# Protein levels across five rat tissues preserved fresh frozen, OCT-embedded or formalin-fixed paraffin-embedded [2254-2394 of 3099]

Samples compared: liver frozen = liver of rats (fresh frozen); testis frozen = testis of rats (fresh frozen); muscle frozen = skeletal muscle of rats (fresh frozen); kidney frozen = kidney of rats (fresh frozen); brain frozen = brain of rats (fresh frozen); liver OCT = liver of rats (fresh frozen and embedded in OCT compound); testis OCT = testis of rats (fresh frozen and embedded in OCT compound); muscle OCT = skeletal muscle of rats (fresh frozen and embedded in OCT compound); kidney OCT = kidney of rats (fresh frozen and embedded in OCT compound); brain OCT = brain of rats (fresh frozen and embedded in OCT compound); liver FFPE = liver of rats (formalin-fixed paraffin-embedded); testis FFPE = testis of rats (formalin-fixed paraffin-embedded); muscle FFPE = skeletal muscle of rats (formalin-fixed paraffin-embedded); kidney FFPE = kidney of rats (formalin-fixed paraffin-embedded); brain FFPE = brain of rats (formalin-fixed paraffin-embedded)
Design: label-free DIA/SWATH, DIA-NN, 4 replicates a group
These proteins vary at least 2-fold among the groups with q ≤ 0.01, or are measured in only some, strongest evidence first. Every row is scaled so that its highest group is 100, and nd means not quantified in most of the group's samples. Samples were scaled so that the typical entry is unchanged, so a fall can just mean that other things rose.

| Gene name | Protein name | liver frozen | testis frozen | muscle frozen | kidney frozen | brain frozen | liver OCT | testis OCT | muscle OCT | kidney OCT | brain OCT | liver FFPE | testis FFPE | muscle FFPE | kidney FFPE | brain FFPE |
| --- | --- | --- | --- | --- | --- | --- | --- | --- | --- | --- | --- | --- | --- | --- | --- | --- |
| Cc2d1a | Coiled-coil and C2 domain-containing protein 1A | nd | 48 | nd | 21 | 88 | nd | 51 | nd | 35 | 100 | nd | 77 | nd | nd | 99 |
| Smu1 | WD40 repeat-containing protein SMU1 | 34 | 88 | nd | 44 | 39 | 43 | 92 | nd | 46 | 30 | 42 | 100 | nd | 41 | 53 |
| Mark2 | Serine/threonine-protein kinase MARK2 | nd | 27 | nd | 29 | 51 | nd | 33 | nd | 37 | 100 | nd | 28 | nd | nd | 40 |
| Slc1a2 | Excitatory amino acid transporter 2 | nd | nd | nd | nd | 56 | nd | nd | nd | nd | 100 | nd | nd | nd | nd | 24 |
| Aarsd1 | Alanyl-tRNA editing protein Aarsd1 | 45 | 31 | 100 | 69 | 76 | 43 | 36 | 94 | 58 | 57 | 46 | 51 | 77 | 57 | 55 |
| Slc20a2 | Sodium-dependent phosphate transporter 2 | 66 | nd | nd | 13 | 48 | nd | nd | nd | nd | 31 | nd | nd | nd | nd | 100 |
| Yy2 | Transcription factor YY2 | nd | 22 | nd | 31 | nd | 11 | 24 | nd | nd | nd | nd | 21 | 100 | 89 | 32 |
| Pdcd6ip | Programmed cell death 6-interacting protein | 61 | 97 | 51 | 76 | 66 | 82 | 100 | 65 | 84 | 58 | 60 | 83 | 50 | 66 | 49 |
| Paip2 | Polyadenylate-binding protein-interacting protein 2 | nd | 18 | nd | nd | nd | nd | 100 | nd | nd | nd | nd | 43 | nd | nd | nd |
| Mtfr1l | Mitochondrial fission regulator 1-like | 26 | 19 | 100 | 32 | 52 | 31 | 29 | nd | 37 | 60 | 55 | nd | nd | nd | 42 |
| Htt | Huntingtin | 35 | 37 | nd | 39 | 85 | 35 | 42 | nd | 22 | 97 | nd | 68 | nd | nd | 100 |
| Hspa14 | Heat shock 70 kDa protein 14 | 25 | 74 | nd | 25 | 17 | 28 | 74 | nd | 32 | 30 | 30 | 100 | nd | 32 | 81 |
| Aldh1a2 | Retinal dehydrogenase 2 | nd | 89 | nd | nd | 27 | nd | 79 | nd | nd | 30 | 21 | 100 | nd | nd | 24 |
| Smad5 | Mothers against decapentaplegic homolog 5 | 24 | 45 | nd | 93 | 73 | 23 | 34 | nd | 31 | 69 | 39 | 79 | nd | 82 | 100 |
| Eif2b2 | Translation initiation factor eIF2B subunit beta | 18 | 50 | nd | 18 | 24 | 22 | 44 | nd | nd | 29 | 36 | 100 | nd | 27 | 30 |
| Slc16a7 | Monocarboxylate transporter 2 | 27 | 40 | nd | 68 | nd | 34 | 43 | nd | 100 | 83 | 30 | 35 | nd | 60 | nd |
| Ift81 | Intraflagellar transport protein 81 homolog | nd | 97 | nd | nd | 11 | nd | 100 | nd | nd | nd | nd | 93 | nd | nd | nd |
| Col12a1 | Collagen alpha-1(XII) chain | nd | nd | 100 | 24 | nd | nd | 23 | nd | 14 | nd | nd | 14 | nd | 12 | nd |
| Cpsf7 | Cleavage and polyadenylation specificity factor subunit 7 | nd | 62 | nd | 23 | 30 | 21 | 59 | nd | 31 | 27 | 25 | 100 | nd | nd | 61 |
| Cmss1 | Protein CMSS1 | nd | 42 | nd | nd | 35 | nd | 100 | nd | nd | 29 | nd | 11 | nd | nd | 15 |
| Atp6v0d2 | V-type proton ATPase subunit d 2 | nd | nd | nd | 27 | 82 | nd | nd | nd | 21 | 100 | nd | nd | nd | 36 | nd |
| Ccdc90b | Coiled-coil domain-containing protein 90B, mitochondrial | nd | nd | nd | 100 | nd | 44 | 37 | nd | 91 | nd | 34 | 26 | nd | 94 | nd |
| Nisch | Nischarin | 16 | 54 | nd | 56 | 86 | nd | 41 | nd | 54 | 100 | nd | nd | nd | 59 | 86 |
| Zw10 | Centromere/kinetochore protein zw10 homolog | 40 | 60 | nd | 18 | 38 | 28 | 67 | nd | 19 | 33 | 69 | 100 | nd | nd | 53 |
| Rabif | Guanine nucleotide exchange factor MSS4 | nd | 55 | nd | 46 | 100 | 27 | 48 | nd | 42 | 85 | 30 | 61 | nd | 52 | 94 |
| Os9 | Protein OS-9 | 100 | 88 | nd | 17 | nd | 97 | 70 | nd | nd | 40 | 84 | 67 | nd | nd | nd |
| Sort1 | Sortilin | nd | 54 | nd | 19 | 83 | nd | 53 | nd | 15 | 100 | nd | 69 | nd | nd | 53 |
| Ube2b | Ubiquitin-conjugating enzyme E2 B | nd | 49 | 100 | 33 | 45 | 22 | 54 | 52 | nd | 55 | nd | nd | nd | nd | nd |
| Ppfia3 | Liprin-alpha-3 | nd | nd | nd | nd | 65 | nd | 32 | nd | 14 | 100 | nd | nd | nd | nd | 71 |
| Plaa | Phospholipase A-2-activating protein | 78 | 83 | 72 | 40 | 55 | 73 | 84 | 75 | 44 | 53 | 82 | 94 | 100 | 52 | 61 |
| Cyp2c70 | Cytochrome P450 2C70 | 31 | nd | nd | nd | nd | 100 | nd | nd | nd | nd | 98 | nd | nd | nd | nd |
| Mbl1 | Mannose-binding protein A | 100 | 21 | nd | 24 | nd | 99 | nd | nd | 25 | nd | 41 | nd | nd | nd | nd |
| Ppig | Peptidyl-prolyl cis-trans isomerase G | 29 | 100 | nd | 39 | 42 | 53 | 100 | nd | 33 | 53 | nd | 57 | nd | nd | nd |
| Arfgap1 | ADP-ribosylation factor GTPase-activating protein 1 | 37 | 20 | nd | 25 | 100 | 21 | nd | nd | nd | 99 | nd | nd | nd | nd | 60 |
| Atad3a | ATPase family AAA domain-containing protein 3A | 77 | 42 | 39 | 84 | 69 | 82 | 47 | 52 | 79 | 79 | 41 | 36 | nd | 59 | 100 |
| Ttgn1 | Trans-Golgi network integral membrane protein TGN38 | 100 | 57 | nd | 85 | 35 | 77 | 46 | nd | 85 | 23 | nd | nd | nd | nd | nd |
| Psma4 | Proteasome subunit alpha type-4 | 70 | 85 | 42 | 58 | 58 | 66 | 92 | 67 | 49 | 65 | 63 | 100 | 60 | 55 | 50 |
| Cpne1 | Copine-1 | 37 | 30 | 45 | 37 | 100 | 43 | 34 | nd | 47 | 74 | 61 | 38 | nd | 59 | 72 |
| Zfr | Zinc finger RNA-binding protein | 50 | 67 | nd | 35 | 51 | 54 | 61 | nd | 25 | 84 | 50 | 84 | nd | 38 | 100 |
| Lamtor1 | Ragulator complex protein LAMTOR1 | 55 | 58 | 90 | 89 | 60 | 38 | 49 | nd | 100 | 60 | 44 | 44 | 66 | 74 | 43 |
| Inpp4a | Inositol polyphosphate-4-phosphatase type I A | 14 | nd | nd | 19 | 92 | 27 | nd | nd | 14 | 100 | 11 | nd | nd | nd | 90 |
| Csnk1g1/Csnk1g3 | Casein kinase I isoform gamma-1 | nd | 34 | nd | 33 | 84 | nd | 36 | nd | 35 | 100 | nd | nd | nd | nd | 33 |
| Cacng3 | Voltage-dependent calcium channel gamma-3 subunit | nd | nd | nd | nd | 15 | nd | nd | nd | nd | 100 | nd | nd | nd | nd | nd |
| Ndufaf3 | NADH dehydrogenase [ubiquinone] 1 alpha subcomplex assembly factor 3 | 24 | 25 | 100 | 58 | 47 | 33 | 18 | nd | 59 | 45 | nd | 23 | nd | 29 | nd |
| Taco1 | Translational activator of cytochrome c oxidase 1 | 45 | 31 | nd | 100 | 52 | 60 | 24 | nd | 70 | 51 | 62 | nd | nd | 55 | nd |
| Sh2b1 | SH2B adapter protein 1 | 25 | 39 | nd | 53 | 96 | nd | 40 | nd | 64 | 100 | nd | 38 | nd | 49 | 72 |
| Arhgef2 | Rho guanine nucleotide exchange factor 2 | 42 | 31 | nd | 27 | 48 | 52 | 34 | nd | 28 | 100 | 75 | 47 | nd | nd | 65 |
| Ptpn9 | Tyrosine-protein phosphatase non-receptor type 9 | nd | 49 | nd | nd | 78 | nd | 50 | nd | 19 | 100 | nd | 52 | nd | nd | 49 |
| Adam10 | Disintegrin and metalloproteinase domain-containing protein 10 | nd | 45 | nd | 74 | 83 | nd | 27 | nd | 72 | 76 | nd | 34 | nd | 97 | 100 |
| Ubl4a | Ubiquitin-like protein 4A | 24 | 50 | 100 | 30 | 54 | 40 | 66 | nd | 31 | 60 | 51 | 84 | 30 | 33 | 69 |
| Cast | Calpastatin | 100 | 58 | 51 | 41 | 44 | 85 | 42 | 41 | 43 | 41 | 76 | 37 | 60 | 44 | 47 |
| Plekho1 | Pleckstrin homology domain-containing family O member 1 | nd | nd | nd | nd | nd | nd | nd | nd | nd | nd | 11 | nd | 100 | nd | nd |
| Si | Sucrase-isomaltase, intestinal | nd | nd | nd | 25 | nd | nd | nd | nd | 19 | nd | nd | nd | nd | 100 | nd |
| Fxn | Frataxin, mitochondrial | 51 | 49 | 100 | 75 | 64 | 69 | 44 | nd | 64 | 57 | 54 | 35 | nd | 23 | 41 |
| Hapln2 | Hyaluronan and proteoglycan link protein 2 | nd | nd | nd | nd | 42 | nd | nd | nd | nd | 27 | nd | nd | nd | nd | 100 |
| Scn3a | Sodium channel protein type 3 subunit alpha | nd | nd | nd | 12 | 53 | nd | nd | nd | nd | 56 | nd | nd | nd | nd | 100 |
| Gpld1 | Phosphatidylinositol-glycan-specific phospholipase D | 26 | 30 | nd | nd | 100 | 33 | 31 | nd | 28 | nd | 96 | 74 | nd | 79 | nd |
| Slc7a5 | Large neutral amino acids transporter small subunit 1 | nd | 100 | nd | nd | 56 | nd | 77 | nd | nd | 59 | nd | 38 | nd | nd | 28 |
| Rae1 | mRNA export factor | 18 | 47 | nd | 55 | 21 | 19 | 48 | nd | 34 | 22 | nd | 57 | nd | 100 | 31 |
| Chid1 | Chitinase domain-containing protein 1 | 52 | 66 | nd | 17 | 42 | 31 | 67 | nd | 35 | 60 | 32 | 100 | nd | 50 | 39 |
| Arhgap35 | Rho GTPase-activating protein 35 | 21 | 28 | nd | 37 | 96 | 24 | nd | nd | 25 | 100 | nd | nd | nd | nd | 90 |
| Selenow | Selenoprotein W | nd | 20 | 47 | nd | 34 | nd | 21 | 100 | nd | 27 | nd | nd | nd | nd | 24 |
| Mcam | Cell surface glycoprotein MUC18 | nd | 43 | nd | 42 | 70 | nd | 44 | 100 | 53 | 58 | nd | 29 | nd | 32 | 36 |
| Phf5a | PHD finger-like domain-containing protein 5A | 28 | 73 | nd | 56 | nd | 36 | 100 | nd | 59 | 45 | 31 | 51 | nd | 40 | nd |
| Acbd5 | Acyl-CoA-binding domain-containing protein 5 | 59 | 34 | nd | 43 | 35 | 53 | 27 | nd | 40 | 23 | 100 | nd | nd | nd | nd |
| Rnf114 | E3 ubiquitin-protein ligase RNF114 | 59 | 86 | 100 | 18 | 33 | 59 | 91 | nd | 24 | nd | 27 | 40 | nd | nd | nd |
| Eif2s3 | Eukaryotic translation initiation factor 2 subunit 3, X-linked | 100 | 47 | 80 | 37 | 33 | 41 | 34 | nd | 43 | 23 | 63 | 34 | nd | 40 | 36 |
| Dhodh | Dihydroorotate dehydrogenase (quinone), mitochondrial | 25 | 24 | 14 | 48 | 40 | 54 | nd | 77 | 41 | 50 | 56 | 43 | nd | 100 | 25 |
| Stam2 | Signal transducing adapter molecule 2 | 24 | 32 | nd | 37 | 84 | 37 | 31 | nd | 25 | 100 | 43 | 36 | nd | nd | nd |
| Ift172 | Intraflagellar transport protein 172 homolog | 33 | 68 | nd | 15 | nd | nd | 67 | nd | nd | nd | nd | 100 | nd | nd | nd |
| Gna13 | Guanine nucleotide-binding protein subunit alpha-13 | 24 | 25 | nd | 52 | 94 | 24 | 26 | nd | 57 | 76 | 25 | 38 | nd | 71 | 100 |
| Coq5 | 2-methoxy-6-polyprenyl-1,4-benzoquinol methylase, mitochondrial | 41 | 20 | 64 | 45 | 47 | 73 | 28 | 100 | 46 | 47 | 47 | nd | nd | 18 | 49 |
| Arg2 | Arginase-2, mitochondrial | nd | 21 | nd | 19 | nd | 11 | nd | nd | 44 | nd | nd | 22 | nd | 100 | nd |
| Mfsd4b | Sodium-dependent glucose transporter 1 | nd | nd | nd | 89 | nd | nd | nd | nd | 100 | nd | nd | nd | nd | 19 | nd |
| Ssrp1 | FACT complex subunit SSRP1 | 19 | 94 | nd | 33 | 27 | 30 | 100 | nd | 39 | 27 | nd | 66 | nd | 34 | 75 |
| Herc4 | Probable E3 ubiquitin-protein ligase HERC4 | 47 | 84 | nd | 33 | 36 | 52 | 73 | 34 | 27 | 30 | 58 | 100 | nd | 33 | 27 |
| Cdipt | CDP-diacylglycerol--inositol 3-phosphatidyltransferase | 82 | 22 | nd | 39 | 75 | 48 | 74 | 48 | 47 | 100 | 46 | nd | nd | 43 | 85 |
| Eif2ak4 | eIF-2-alpha kinase GCN2 | nd | 61 | nd | nd | 32 | nd | 100 | nd | nd | nd | nd | 16 | nd | nd | nd |
| Cdk18 | Cyclin-dependent kinase 18 | nd | nd | nd | 26 | 62 | nd | nd | nd | 22 | 37 | nd | nd | nd | nd | 100 |
| Psmc4 | 26S proteasome regulatory subunit 6B | 65 | 95 | 52 | 49 | 49 | 68 | 100 | 52 | 49 | 60 | 62 | 89 | 87 | 59 | 61 |
| Prss46 | Serine protease 46 | nd | 63 | nd | nd | nd | nd | 100 | nd | nd | nd | nd | 21 | nd | nd | nd |
| Cyp2c6 | Cytochrome P450 2C6 | 100 | nd | nd | nd | nd | 87 | nd | nd | nd | nd | 44 | nd | nd | nd | nd |
| Uqcc2 | Ubiquinol-cytochrome-c reductase complex assembly factor 2 | 37 | 26 | 100 | 32 | 58 | 43 | 31 | nd | 29 | 56 | 89 | 69 | 66 | 55 | 89 |
| Ppp1r9a | Neurabin-1 | nd | 36 | nd | 34 | 66 | nd | 28 | nd | nd | 100 | nd | 17 | nd | nd | 76 |
| Cyp2d3 | Cytochrome P450 2D3 | 34 | nd | nd | nd | nd | 100 | nd | nd | nd | nd | 81 | nd | nd | nd | nd |
| Stxbp5 | Syntaxin-binding protein 5 | nd | nd | nd | 24 | 70 | 41 | nd | nd | 24 | 100 | 29 | 13 | nd | 20 | 83 |
| Ggt7 | Glutathione hydrolase 7 | nd | nd | nd | nd | 100 | nd | nd | nd | nd | 97 | nd | 25 | nd | nd | 74 |
| Abcc6 | ATP-binding cassette sub-family C member 6 | 38 | nd | nd | nd | nd | 52 | nd | nd | nd | 100 | 68 | nd | nd | nd | nd |
| Carm1 | Histone-arginine methyltransferase CARM1 | 19 | nd | nd | nd | 43 | nd | nd | nd | nd | 47 | 42 | 40 | 67 | 43 | 100 |
| Pawr | PRKC apoptosis WT1 regulator protein | 52 | 36 | nd | 100 | nd | 28 | 21 | nd | 74 | nd | nd | nd | nd | 75 | 72 |
| Fnbp1 | Formin-binding protein 1 | 12 | nd | nd | 17 | 100 | nd | nd | nd | 19 | 75 | nd | nd | nd | nd | 78 |
| Slc25a42 | Mitochondrial coenzyme A transporter SLC25A42 | 81 | nd | 67 | 50 | 38 | 75 | nd | nd | 56 | 54 | 100 | nd | nd | 58 | 32 |
| Tollip | Toll-interacting protein | 26 | 29 | nd | 32 | 66 | 25 | 28 | nd | 28 | 79 | 40 | 42 | nd | 34 | 100 |
| Ptk2b | Protein-tyrosine kinase 2-beta | nd | nd | nd | 18 | 37 | nd | nd | nd | nd | 100 | nd | nd | nd | nd | 66 |
| Serpina3m | Serine protease inhibitor A3M | 29 | 48 | 26 | 39 | 24 | 51 | 100 | 70 | 52 | nd | 42 | 56 | nd | 35 | nd |
| Ubr4 | E3 ubiquitin-protein ligase UBR4 | 34 | 76 | 100 | 36 | 58 | 37 | 84 | 32 | 36 | 60 | 40 | 97 | 82 | 31 | 58 |
| Psmd11 | 26S proteasome non-ATPase regulatory subunit 11 | 62 | 89 | 47 | 54 | 56 | 70 | 100 | 65 | 56 | 62 | 49 | 88 | 70 | 39 | 41 |
| Ttc9c | Tetratricopeptide repeat protein 9C | nd | 19 | nd | nd | 85 | nd | nd | nd | nd | 100 | nd | nd | nd | nd | nd |
| Ptbp3 | Polypyrimidine tract-binding protein 3 | 87 | 54 | nd | 100 | 23 | 68 | 43 | nd | 95 | nd | 83 | 57 | nd | 70 | nd |
| Hace1 | E3 ubiquitin-protein ligase HACE1 | nd | 19 | nd | nd | 33 | nd | nd | nd | nd | 46 | nd | 100 | nd | nd | 68 |
| Smcp | Sperm mitochondrial-associated cysteine-rich protein | nd | 100 | nd | nd | nd | nd | 46 | nd | nd | nd | nd | 28 | nd | nd | nd |
| Prrc2a | Protein PRRC2A | 39 | 100 | nd | nd | 33 | 25 | 80 | nd | 25 | 38 | 35 | 95 | nd | nd | 61 |
| Septin10 | Septin-10 | nd | 82 | nd | nd | 66 | 24 | 64 | nd | nd | nd | nd | 100 | nd | nd | nd |
| Ogfr | Opioid growth factor receptor | 41 | 42 | nd | nd | 39 | 21 | 26 | nd | nd | nd | 100 | 62 | nd | nd | nd |
| Top2a | DNA topoisomerase 2-alpha | 15 | 88 | nd | 39 | 32 | 27 | 100 | nd | 36 | 40 | nd | 76 | nd | 43 | 83 |
| Prkcd | Protein kinase C delta type | 21 | 15 | nd | 24 | 100 | 28 | 12 | nd | 22 | 64 | nd | 14 | nd | 39 | 42 |
| Kcnc3 | Voltage-gated potassium channel KCNC3 | nd | nd | nd | nd | 71 | nd | nd | nd | nd | 13 | nd | nd | nd | nd | 100 |
| Penk | Proenkephalin-A | nd | nd | nd | nd | 100 | nd | nd | nd | nd | 13 | nd | nd | nd | nd | 25 |
| H2az1 | Histone H2A.Z | 51 | 80 | 43 | 61 | 50 | 66 | 90 | 44 | 69 | 41 | 63 | 64 | 52 | 91 | 100 |
| Izumo1 | Izumo sperm-egg fusion protein 1 | nd | 51 | nd | nd | nd | nd | 100 | nd | nd | nd | nd | 25 | nd | nd | nd |
| Dars2 | Aspartate--tRNA ligase, mitochondrial | nd | 25 | nd | 49 | 70 | nd | 36 | nd | 48 | 22 | 50 | 59 | nd | 88 | 100 |
| Txndc12 | Thioredoxin domain-containing protein 12 | 67 | 78 | 24 | 55 | 41 | 58 | 100 | 47 | 55 | 55 | 50 | 87 | 41 | 47 | 42 |
| Grm2 | Metabotropic glutamate receptor 2 | nd | nd | nd | nd | 29 | nd | nd | nd | nd | 100 | nd | nd | nd | nd | 84 |
| Mfge8 | Lactadherin | nd | 60 | 69 | 48 | 30 | nd | 65 | nd | 71 | nd | nd | 100 | nd | 91 | nd |
| Tor1aip2 | Torsin-1A-interacting protein 2 | 92 | 50 | nd | 43 | nd | 100 | 46 | nd | 48 | nd | 78 | 41 | nd | 34 | nd |
| Nup210 | Nuclear pore membrane glycoprotein 210 | 48 | 21 | nd | 51 | nd | 82 | 33 | nd | 72 | nd | 100 | 58 | nd | 80 | 57 |
| Thoc6 | THO complex subunit 6 homolog | nd | 37 | nd | 30 | nd | 23 | 56 | nd | nd | nd | 74 | 100 | nd | 71 | nd |
| C6 | Complement component C6 | 33 | 54 | nd | 40 | 37 | 42 | 44 | nd | 56 | 28 | 68 | 77 | nd | 92 | 100 |
| Timm8a | Mitochondrial import inner membrane translocase subunit Tim8 A | 96 | 66 | 59 | 100 | 67 | 95 | 41 | 34 | 90 | 52 | 44 | nd | nd | 29 | nd |
| Eml1 | Echinoderm microtubule-associated protein-like 1 | nd | 28 | 77 | 17 | 72 | 55 | 28 | 100 | 20 | 45 | 50 | 31 | 70 | nd | 48 |
| Impdh2 | Inosine-5'-monophosphate dehydrogenase 2 | 32 | 47 | 34 | 25 | 39 | 27 | 53 | 100 | 23 | 34 | 30 | 57 | 69 | 31 | 43 |
| Ik | Protein Red | 28 | 76 | nd | 51 | 38 | 47 | 100 | nd | 45 | 39 | nd | 76 | nd | 33 | 56 |
| Unc45a | Protein unc-45 homolog A | 35 | 41 | nd | 45 | nd | 37 | 48 | nd | 38 | nd | 96 | 100 | nd | 37 | nd |
| Ppm1g | Protein phosphatase 1G | 31 | 100 | nd | 38 | 28 | 21 | 87 | nd | 30 | 22 | 59 | 57 | nd | nd | 54 |
| Sgip1 | SH3-containing GRB2-like protein 3-interacting protein 1 | 8 | 16 | nd | nd | 74 | nd | nd | nd | nd | 100 | nd | nd | nd | nd | 54 |
| Rgs12 | Regulator of G-protein signaling 12 | nd | 19 | nd | nd | nd | nd | nd | nd | nd | 100 | nd | nd | nd | nd | nd |
| Slc30a3 | Probable proton-coupled zinc antiporter SLC30A3 | 24 | nd | nd | 14 | 12 | nd | nd | nd | nd | 48 | nd | 100 | 92 | nd | 30 |
| Clic5 | Chloride intracellular channel protein 5 | nd | nd | 100 | 94 | nd | nd | nd | 81 | 76 | 15 | nd | nd | nd | 85 | nd |
| Pde1b | Dual specificity calcium/calmodulin-dependent 3',5'-cyclic nucleotide phosphodiesterase 1B | nd | nd | nd | 6 | 100 | 21 | nd | nd | nd | 57 | nd | nd | nd | nd | 97 |
| Xpnpep3 | Xaa-Pro aminopeptidase 3 | 21 | 47 | nd | 59 | 40 | 60 | 52 | nd | 75 | 31 | 82 | 56 | nd | 84 | 100 |
| Naa25 | N-alpha-acetyltransferase 25, NatB auxiliary subunit | 26 | 66 | nd | 38 | 38 | nd | 83 | nd | 20 | 37 | nd | 100 | nd | 32 | 94 |
| Tprn | Taperin | nd | 60 | nd | 51 | nd | nd | 100 | nd | 25 | nd | nd | nd | nd | nd | nd |
| Cyct | Cytochrome c, testis-specific | nd | 100 | nd | nd | nd | nd | 71 | nd | nd | nd | nd | 41 | nd | nd | nd |
| Ubxn11 | UBX domain-containing protein 11 | nd | 43 | nd | nd | 21 | nd | 26 | nd | nd | 21 | nd | 44 | 100 | nd | nd |
| Sbds | Ribosome maturation protein SBDS | 37 | 67 | 37 | 96 | 61 | 47 | 80 | 93 | 100 | 56 | 42 | 53 | nd | 72 | 33 |
| Cwc15 | Spliceosome-associated protein CWC15 homolog | nd | 95 | nd | 25 | nd | 23 | 71 | nd | 21 | nd | nd | 51 | nd | nd | 100 |
| Arfgef1/Arfgef2 | Brefeldin A-inhibited guanine nucleotide-exchange protein 1 | 32 | 32 | nd | 50 | 60 | 24 | 39 | nd | 53 | 76 | 80 | 90 | nd | 100 | 54 |
| Clcnka | Chloride channel protein ClC-Ka | nd | nd | nd | nd | nd | nd | nd | nd | 14 | nd | nd | nd | nd | 100 | nd |
| Tcea1 | Transcription elongation factor A protein 1 | 51 | 88 | nd | 74 | 52 | 57 | 100 | nd | 66 | 40 | 76 | 87 | nd | 81 | 83 |
| Psmd9 | 26S proteasome non-ATPase regulatory subunit 9 | 58 | 98 | 50 | 48 | 73 | 72 | 94 | 59 | 46 | 65 | 76 | 100 | nd | 71 | 92 |
| Opcml | Opioid-binding protein/cell adhesion molecule | nd | nd | nd | nd | 36 | nd | nd | nd | nd | 100 | nd | nd | nd | nd | 30 |